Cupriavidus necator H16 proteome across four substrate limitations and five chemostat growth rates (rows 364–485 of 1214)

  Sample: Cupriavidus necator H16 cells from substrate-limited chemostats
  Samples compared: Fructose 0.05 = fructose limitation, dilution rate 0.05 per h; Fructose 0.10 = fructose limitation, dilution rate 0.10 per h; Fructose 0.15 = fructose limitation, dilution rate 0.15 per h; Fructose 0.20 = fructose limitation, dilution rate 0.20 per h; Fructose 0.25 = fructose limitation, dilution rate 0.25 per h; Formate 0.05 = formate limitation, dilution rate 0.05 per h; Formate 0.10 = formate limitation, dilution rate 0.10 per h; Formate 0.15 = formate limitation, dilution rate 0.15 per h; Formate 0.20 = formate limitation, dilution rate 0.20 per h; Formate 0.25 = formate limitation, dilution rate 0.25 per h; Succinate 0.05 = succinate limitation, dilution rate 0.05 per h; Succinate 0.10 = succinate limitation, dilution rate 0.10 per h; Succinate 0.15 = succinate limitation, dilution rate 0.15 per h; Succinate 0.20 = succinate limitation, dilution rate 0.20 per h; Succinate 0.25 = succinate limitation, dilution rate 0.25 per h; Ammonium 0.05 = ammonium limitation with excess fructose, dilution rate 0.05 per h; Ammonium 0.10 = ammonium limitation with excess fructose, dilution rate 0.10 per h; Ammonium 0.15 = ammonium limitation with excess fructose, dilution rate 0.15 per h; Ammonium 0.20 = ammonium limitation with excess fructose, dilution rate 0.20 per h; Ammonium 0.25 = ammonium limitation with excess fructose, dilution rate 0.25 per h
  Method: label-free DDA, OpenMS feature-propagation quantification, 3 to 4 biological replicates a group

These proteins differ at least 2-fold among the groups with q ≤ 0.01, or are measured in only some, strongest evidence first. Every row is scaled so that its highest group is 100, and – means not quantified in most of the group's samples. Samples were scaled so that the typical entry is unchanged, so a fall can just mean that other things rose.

symbol	protein	Fructose 0.05	Fructose 0.10	Fructose 0.15	Fructose 0.20	Fructose 0.25	Formate 0.05	Formate 0.10	Formate 0.15	Formate 0.20	Formate 0.25	Succinate 0.05	Succinate 0.10	Succinate 0.15	Succinate 0.20	Succinate 0.25	Ammonium 0.05	Ammonium 0.10	Ammonium 0.15	Ammonium 0.20	Ammonium 0.25
H16_A2190	Uncharacterized protein	42	11	3	8	18	6	2	17	7	5	100	14	–	5	23	4	18	11	2	–
H16_B0857	Polyketide cyclase	100	64	45	45	35	60	41	24	20	21	59	39	37	29	19	69	51	35	31	38
flhD	Flagellar transcriptional regulator FlhD	12	27	30	100	67	4	8	9	9	3	7	11	12	10	38	7	36	30	32	20
H16_A3075	D-Hydantoinase	10	16	13	17	19	15	12	23	17	12	17	11	17	17	41	100	31	32	13	25
H16_B2087	Response regulator transcription factor	100	64	39	30	24	31	39	17	19	16	35	33	23	17	10	43	51	28	32	32
H16_A2698	Uncharacterized protein	100	17	13	12	23	40	8	13	10	8	20	15	3	2	4	63	33	20	3	3
phnI	Carbon-phosphorus lyase complex subunit PhnI	–	–	–	–	–	8	6	–	–	3	–	–	–	–	–	31	100	53	20	17
potA	Spermidine/putrescine import ATP-binding protein PotA	6	5	4	14	9	54	76	100	23	70	67	46	25	36	33	56	76	28	39	37
H16_A1839	Truncated hemoglobin	34	29	53	88	71	19	5	4	5	17	10	36	39	32	100	33	26	32	41	41
H16_B1586	Short-chain fatty acid transporter	2	–	3	6	5	22	13	14	8	12	12	46	5	5	27	96	100	29	26	12
H16_A0986	DUF192 domain-containing protein	86	100	55	46	38	20	6	7	27	7	56	39	44	25	37	13	23	15	27	26
H16_B2347	Signal transduction histidine kinase	13	21	50	64	23	7	10	10	11	9	7	13	28	33	100	12	6	7	8	13
H16_B1613	MoxR family ATPase	100	36	29	22	19	26	15	8	4	9	75	35	13	15	5	73	23	11	26	21
H16_B1097	Glutathione peroxidase	36	22	26	29	18	46	70	82	55	51	10	20	8	6	15	100	83	85	25	32
H16_B1811	Glutamine ABC transporter ATP-binding protein	28	100	61	64	79	40	27	10	7	11	11	9	18	9	11	42	53	76	77	46
H16_B1459	Response regulator containing sigma54 activator and Fis-type DNA-binding domains	6	12	26	31	28	51	63	92	72	100	18	23	41	58	7	13	6	9	11	11
secA	Protein translocase subunit SecA	20	32	34	38	58	32	48	77	75	65	27	36	52	66	100	26	35	38	57	58
H16_B1008	Alkylphosphonate uptake	79	31	41	25	70	9	11	10	17	12	12	8	7	5	2	50	39	47	100	80
H16_A1414	ABC transporter permease	93	73	84	77	59	72	74	56	53	71	100	67	78	89	13	36	37	33	67	61
cysI1	Nitrite/sulfite reductase	28	29	42	57	65	38	39	52	76	79	29	40	55	62	100	30	40	45	49	50
PHG299	DUF932 domain-containing protein	24	20	24	39	27	17	20	22	26	17	22	19	17	15	16	14	33	66	81	100
H16_A1025	Cytokinin riboside 5'-monophosphate phosphoribohydrolase	26	28	28	24	25	57	77	81	62	53	69	82	74	100	54	16	24	16	16	20
H16_A3285	Probable extra-cytoplasmic solute receptor	100	82	67	41	34	95	54	44	38	41	89	70	74	79	22	30	33	35	79	55
H16_B2473	Exoenzymes regulatory protein aepA	91	100	82	61	45	24	39	34	40	41	51	69	78	53	21	51	44	49	55	60
H16_B0502	ABC transporter ATP-binding protein	21	26	30	39	45	24	28	40	25	28	65	61	74	100	20	14	18	32	32	37
H16_A1213	DUF465 domain-containing protein	16	10	17	100	37	8	9	11	33	34	11	8	11	22	57	6	7	5	11	11
H16_B1038	Aerotaxis sensor receptor (Chemotaxis transducer) transmembrane protein	13	13	9	21	14	100	54	56	30	27	60	52	64	58	46	19	31	13	14	23
cysH2	Sulfate adenylyltransferase subunit 2	15	11	10	13	20	38	76	99	49	100	11	5	16	10	21	18	9	11	10	19
H16_A1524	ABC transporter ATP-binding protein	29	81	87	39	39	77	87	76	46	31	75	68	79	100	10	26	18	30	63	43
H16_A1249	Uncharacterized protein	100	45	32	29	20	7	7	7	6	11	33	22	9	7	5	25	17	11	27	16
H16_A0202	Response regulator containing a Fis-type DNA-binding domain	17	29	35	51	25	65	51	65	40	76	48	47	36	100	57	13	7	20	13	27
H16_A2212	Helix-turn-helix domain-containing protein	16	23	12	46	44	40	29	23	27	24	97	81	65	100	27	18	7	5	4	13
pqqC2	Coenzyme PQQ synthesis protein C	20	30	18	32	11	50	83	74	100	70	84	15	7	8	15	35	25	13	30	23
H16_B1202	Aldo/keto oxidoreductase	50	56	26	21	27	83	60	37	31	29	85	49	41	25	9	100	66	29	22	29
H16_A0011	Beta protein	100	81	68	76	41	36	30	18	21	29	57	43	36	38	38	31	40	35	22	31
H16_B0163	Transglutaminase-like enzyme, putative cysteine protease	8	26	19	23	18	100	57	54	41	54	97	79	64	96	86	38	46	21	30	18
H16_A1135	RNA-binding S4 domain-containing protein	100	40	74	64	38	24	28	20	51	35	16	29	19	21	27	9	4	8	8	8
H16_B0322	Aldehyde dehydrogenase (NADP(+))	21	18	15	16	15	25	24	15	8	23	12	13	14	11	12	50	81	56	100	50
typA	Large ribosomal subunit assembly factor BipA	36	36	35	57	67	28	32	45	44	56	30	42	48	51	100	52	59	58	55	61
livK1	ABC-type transporter, periplasmic component: HAAT family	46	58	62	83	72	70	69	86	96	100	56	58	74	81	69	37	32	38	53	53
H16_A3163	RNB domain-containing ribonuclease	12	14	19	45	60	28	28	31	39	39	28	23	22	50	100	22	32	31	45	39
H16_B1132	Two domain protein: VgrG and COG4253	10	16	17	73	38	11	18	17	13	13	30	36	45	64	100	16	15	24	19	21
H16_A1165	Fe-S assembly protein IscX	86	48	49	34	31	100	72	62	47	42	98	68	49	36	27	52	50	54	50	39
H16_B1092	FAD-dependent oxidoreductase	47	24	39	17	15	38	12	11	4	7	39	21	10	7	33	59	100	50	79	40
H16_B0535	LysR family transcriptional regulator	11	22	21	6	6	43	18	9	3	7	100	41	31	23	9	16	30	10	6	12
paaI2	Medium/long-chain acyl-CoA thioesterase YigI	60	73	35	10	10	85	44	23	13	14	79	33	24	15	9	100	70	32	–	26
nhaP	NhaP-type Na+/H+ and K+/H+ antiporters with a unique C-terminal domain	5	29	5	13	9	57	29	50	40	61	37	21	29	37	44	84	100	49	9	45
H16_A2387	LysR family transcriptional regulator	43	60	65	44	37	50	77	73	100	100	49	58	47	46	47	10	15	8	21	15
H16_A0062	CBS domain-containing protein	14	12	13	8	8	100	26	16	8	9	58	36	21	20	10	14	9	7	5	7
H16_A1556	Predicted thioesterase	24	40	76	84	100	24	60	53	79	55	21	34	29	23	14	24	70	82	92	44
H16_B0522	Glutathione S-transferase	78	52	36	24	47	100	61	69	36	52	84	55	48	35	17	65	94	73	86	42
H16_B0068	NADP oxidoreductase	100	29	21	20	29	59	20	23	8	11	44	20	16	16	29	61	31	25	15	28
fdsR	LysR family transcriptional regulator	45	56	52	43	53	57	77	79	100	73	46	47	52	47	57	14	17	21	38	31
coxL1	Aerobic-type carbon monoxide dehydrogenase homolog, large subunit	100	33	28	26	23	80	37	29	32	29	69	37	35	26	15	51	42	27	26	24
H16_B2417	DotU family type IV/VI secretion system protein	100	66	27	21	12	60	46	36	25	28	62	59	33	28	16	27	61	38	27	9
H16_A2205	DUF1275 domain-containing protein	20	7	4	14	32	97	58	100	44	80	37	30	20	28	12	7	14	23	12	21
H16_B1600	ABC-type transporter, periplasmic component	100	69	61	56	34	91	49	51	33	37	70	39	38	36	16	61	38	33	28	20
katG	Catalase-peroxidase	100	66	44	31	44	58	37	32	24	27	55	29	20	17	11	51	42	24	51	15
H16_B1543	IclR family transcriptional regulator	29	47	32	25	29	82	75	88	74	75	68	72	62	100	47	32	26	23	14	21
H16_A1389	Transcriptional regulator, IclR-family	30	34	50	99	42	12	24	15	22	13	17	28	29	33	100	21	33	30	37	31
acrA4	Cation/multidrug efflux system, mebrane-fusion component	31	19	7	4	6	14	5	3	5	4	32	10	7	5	4	13	49	35	100	54
coxS1	(2Fe-2S)-binding protein	75	55	56	25	22	50	32	19	13	13	91	49	56	37	18	100	37	27	14	15
fliD	Flagellar hook-associated protein 2	61	85	54	39	100	13	10	18	41	14	25	27	52	66	81	10	72	80	44	37
cheY1	Chemotaxis protein CheY	55	63	68	42	53	27	25	21	18	16	46	60	54	64	76	31	100	85	86	83
H16_A0251	Complex I NDUFA9 subunit family protein	95	34	41	37	37	54	22	13	19	27	100	55	39	15	23	40	33	23	23	32
H16_A1355	Uncharacterized protein	34	35	33	22	25	52	85	67	100	77	55	48	37	51	32	32	24	28	14	23
recA	Protein RecA	26	32	40	56	62	34	37	54	58	56	24	36	43	64	100	36	31	49	73	84
H16_A0368	Ferredoxin	24	47	54	56	82	5	13	19	18	21	4	20	16	16	18	8	21	100	35	51
fabI2	Enoyl-[acyl-carrier-protein] reductase [NADH]	76	80	45	24	22	81	41	32	19	18	100	56	30	28	13	47	32	24	42	34
codA	Cytosine deaminase	40	38	28	22	37	32	26	22	33	12	42	38	40	20	8	100	93	67	41	37
ppk2	ADP/GDP-polyphosphate phosphotransferase	38	27	26	100	85	10	11	22	37	41	12	13	11	18	96	51	38	34	46	35
H16_A1896	Aldolase	1	1	6	15	13	–	13	12	5	13	4	4	9	13	100	9	5	7	–	9
H16_A0686	CBS-domain-containing membrane protein	100	44	32	26	15	27	36	25	37	30	30	35	42	34	78	7	15	19	8	12
rplJ	Large ribosomal subunit protein uL10	10	24	28	37	36	18	23	34	32	46	21	32	39	54	100	10	16	34	42	37
tpx	Thiol peroxidase	100	42	39	11	20	52	53	36	24	22	35	33	25	12	8	25	25	36	38	41
H16_A1108	Lipoprotein transmembrane	4	14	9	7	11	45	32	94	74	100	32	23	30	41	67	29	37	36	32	21
H16_B1342	Helix-turn-helix transcriptional regulator	46	47	70	100	52	28	26	23	22	31	43	37	47	72	44	12	7	9	26	15
cheZ1	Protein phosphatase CheZ	8	21	17	19	34	5	8	8	6	10	14	27	32	68	100	8	33	28	20	26
accC2	Biotin carboxylase	46	37	56	66	100	15	22	25	39	29	18	23	29	33	69	47	40	65	83	85
H16_A2191	Uncharacterized protein	45	100	50	46	18	20	15	6	7	3	31	16	18	10	17	39	28	21	20	18
H16_B0679	Acyl-CoA dehydrogenase	20	19	17	15	15	32	51	61	50	53	57	42	54	60	96	58	100	89	65	76
H16_A1396	Probable extra-cytoplasmic solute receptor	33	26	32	34	34	19	12	14	15	7	31	31	20	32	29	100	82	53	98	35
rsuA1	Dual-specificity RNA pseudouridine synthase RluF	18	24	51	51	23	14	22	24	43	43	20	30	40	48	100	21	12	25	15	21
H16_A0291	Coenzyme F390 synthetase	31	32	35	68	100	12	15	21	31	40	29	11	15	7	24	25	19	30	41	48
urtB	ABC-type transporter, permease component	12	8	10	8	18	9	14	8	12	11	4	8	6	4	19	56	100	37	21	15
oxc	Oxalyl-CoA decarboxylase	69	57	63	63	69	28	38	31	24	24	22	25	20	34	60	14	3	7	100	56
urtE	ABC-type transporter, ATPase component: HAAT family	29	44	37	23	47	35	33	39	42	39	28	33	40	40	48	56	95	98	100	87
pyk2	Pyruvate kinase	33	50	44	56	98	33	33	31	33	33	30	46	41	35	27	40	73	83	100	95
H16_A3201	Enoyl-CoA hydratase	4	42	29	39	41	18	9	100	76	76	64	43	37	51	69	13	80	56	74	83
H16_B1968	BLUF domain-containing protein	63	26	23	34	21	100	44	36	32	52	54	55	48	45	32	25	18	19	16	14
H16_B0346	Probable extra-cytoplasmic solute receptor	100	78	61	55	20	20	15	5	7	16	20	14	22	19	23	42	46	48	19	36
H16_B2477	Probable extra-cytoplasmic solute receptor	83	59	97	53	36	94	75	44	50	37	100	67	51	49	9	36	45	35	57	44
H16_A3375	Probable extra-cytoplasmic solute receptor	14	9	17	24	28	11	13	26	31	24	44	46	68	100	92	20	36	11	2	20
pcp	Pyrrolidone-carboxylate peptidase	75	33	24	20	26	20	17	9	15	12	34	23	10	15	10	100	46	95	45	26
H16_B2256	H-NS histone family protein	9	13	17	12	12	54	64	60	64	48	100	70	58	65	52	55	40	39	32	60
H16_B1814	Probable extra-cytoplasmic solute receptor	43	55	38	28	26	10	17	10	15	9	27	84	27	21	3	100	75	51	41	34
rppH	RNA pyrophosphohydrolase	19	14	61	69	100	6	10	28	26	11	13	27	16	38	31	44	48	28	23	66
H16_A1648	Glutathione S-transferase	100	60	54	41	37	76	55	32	32	21	61	48	42	39	15	43	27	28	32	26
H16_A2980	Probable extra-cytoplasmic solute receptor	100	96	90	65	54	53	59	45	31	28	94	89	79	78	35	29	41	39	36	33
H16_A2231	Acetolactate synthase large subunit	22	23	28	28	21	23	23	26	38	26	20	17	18	14	26	100	70	53	35	38
H16_A2138	Enoyl-CoA hydratase/carnithine racemase	5	18	9	12	17	61	87	81	29	49	41	67	47	100	69	20	22	10	5	5
H16_B0754	LuxR family transcriptional regulator	97	100	57	24	19	28	21	36	3	6	87	30	53	10	5	20	58	46	38	14
rlmD	23S rRNA (uracil(1939)-C(5))-methyltransferase RlmD	28	22	44	58	100	21	22	30	40	37	18	20	26	26	58	22	41	48	47	47
H16_B2415	ImpA N-terminal domain-containing protein	97	100	39	35	30	60	49	57	31	39	74	47	42	22	16	45	53	50	38	31
H16_B1432	Universal stress protein	27	23	67	74	99	8	15	11	35	57	7	19	11	16	19	24	14	36	100	50
hypA	Hydrogenase maturation factor HypA	30	36	20	7	9	100	56	70	53	59	69	35	34	42	7	38	50	29	10	10
nadA	Quinolinate synthase	42	52	63	84	95	47	59	74	100	94	33	49	62	61	79	33	48	65	73	70
H16_A2456	Acyl-CoA thioesterase	100	71	55	77	44	58	47	39	35	30	71	49	44	38	5	54	29	28	14	41
PHG231	Phosphoribosyltransferase	6	23	34	81	41	12	19	33	44	52	16	22	17	39	100	16	24	15	31	19
phaB	Acetoacetyl-CoA reductase	57	58	54	40	37	99	84	67	43	43	100	89	77	80	39	64	46	54	46	44
H16_A1591	Cytochrome c	100	56	41	33	39	46	31	26	17	16	58	28	27	28	5	37	39	33	33	58
cR	Multifunctional fusion protein	35	47	46	45	41	100	95	84	49	55	71	53	45	83	60	16	15	28	22	28
pilJ	Methyl-accepting chemotaxis protein	37	22	20	19	23	87	55	41	32	26	62	48	51	32	26	40	100	44	36	24
H16_A0939	Pirin family protein	59	30	29	65	41	74	62	92	63	100	58	43	70	59	64	24	18	16	17	11
H16_A2371	Endonuclease	47	42	50	45	64	37	25	40	26	26	62	47	40	56	100	16	32	31	12	25
H16_A1105	Predicted nucleic acid-binding protein containing PIN domain	5	55	22	13	79	10	21	61	66	48	55	51	39	58	100	18	38	45	55	67
H16_A3402	Porin	22	17	11	16	16	31	21	31	22	25	38	34	31	26	19	100	69	45	20	19
H16_B0060	Conserved hypothetical membrane protein	100	8	14	15	16	46	11	6	19	22	90	27	26	25	19	16	11	9	18	12
H16_A2770	CoA transferase	37	24	21	25	22	40	47	47	39	38	47	63	71	69	100	49	52	40	43	41
H16_B1647	Response regulator	12	17	14	18	14	60	61	100	78	74	47	43	42	45	49	30	27	27	31	43
arsC2	Arsenate reductase	100	24	37	13	15	52	23	17	23	14	31	23	17	13	8	8	5	10	7	10
H16_A3387	FadR family transcriptional regulator	12	39	38	9	6	28	19	45	57	37	51	39	91	100	73	3	5	17	14	16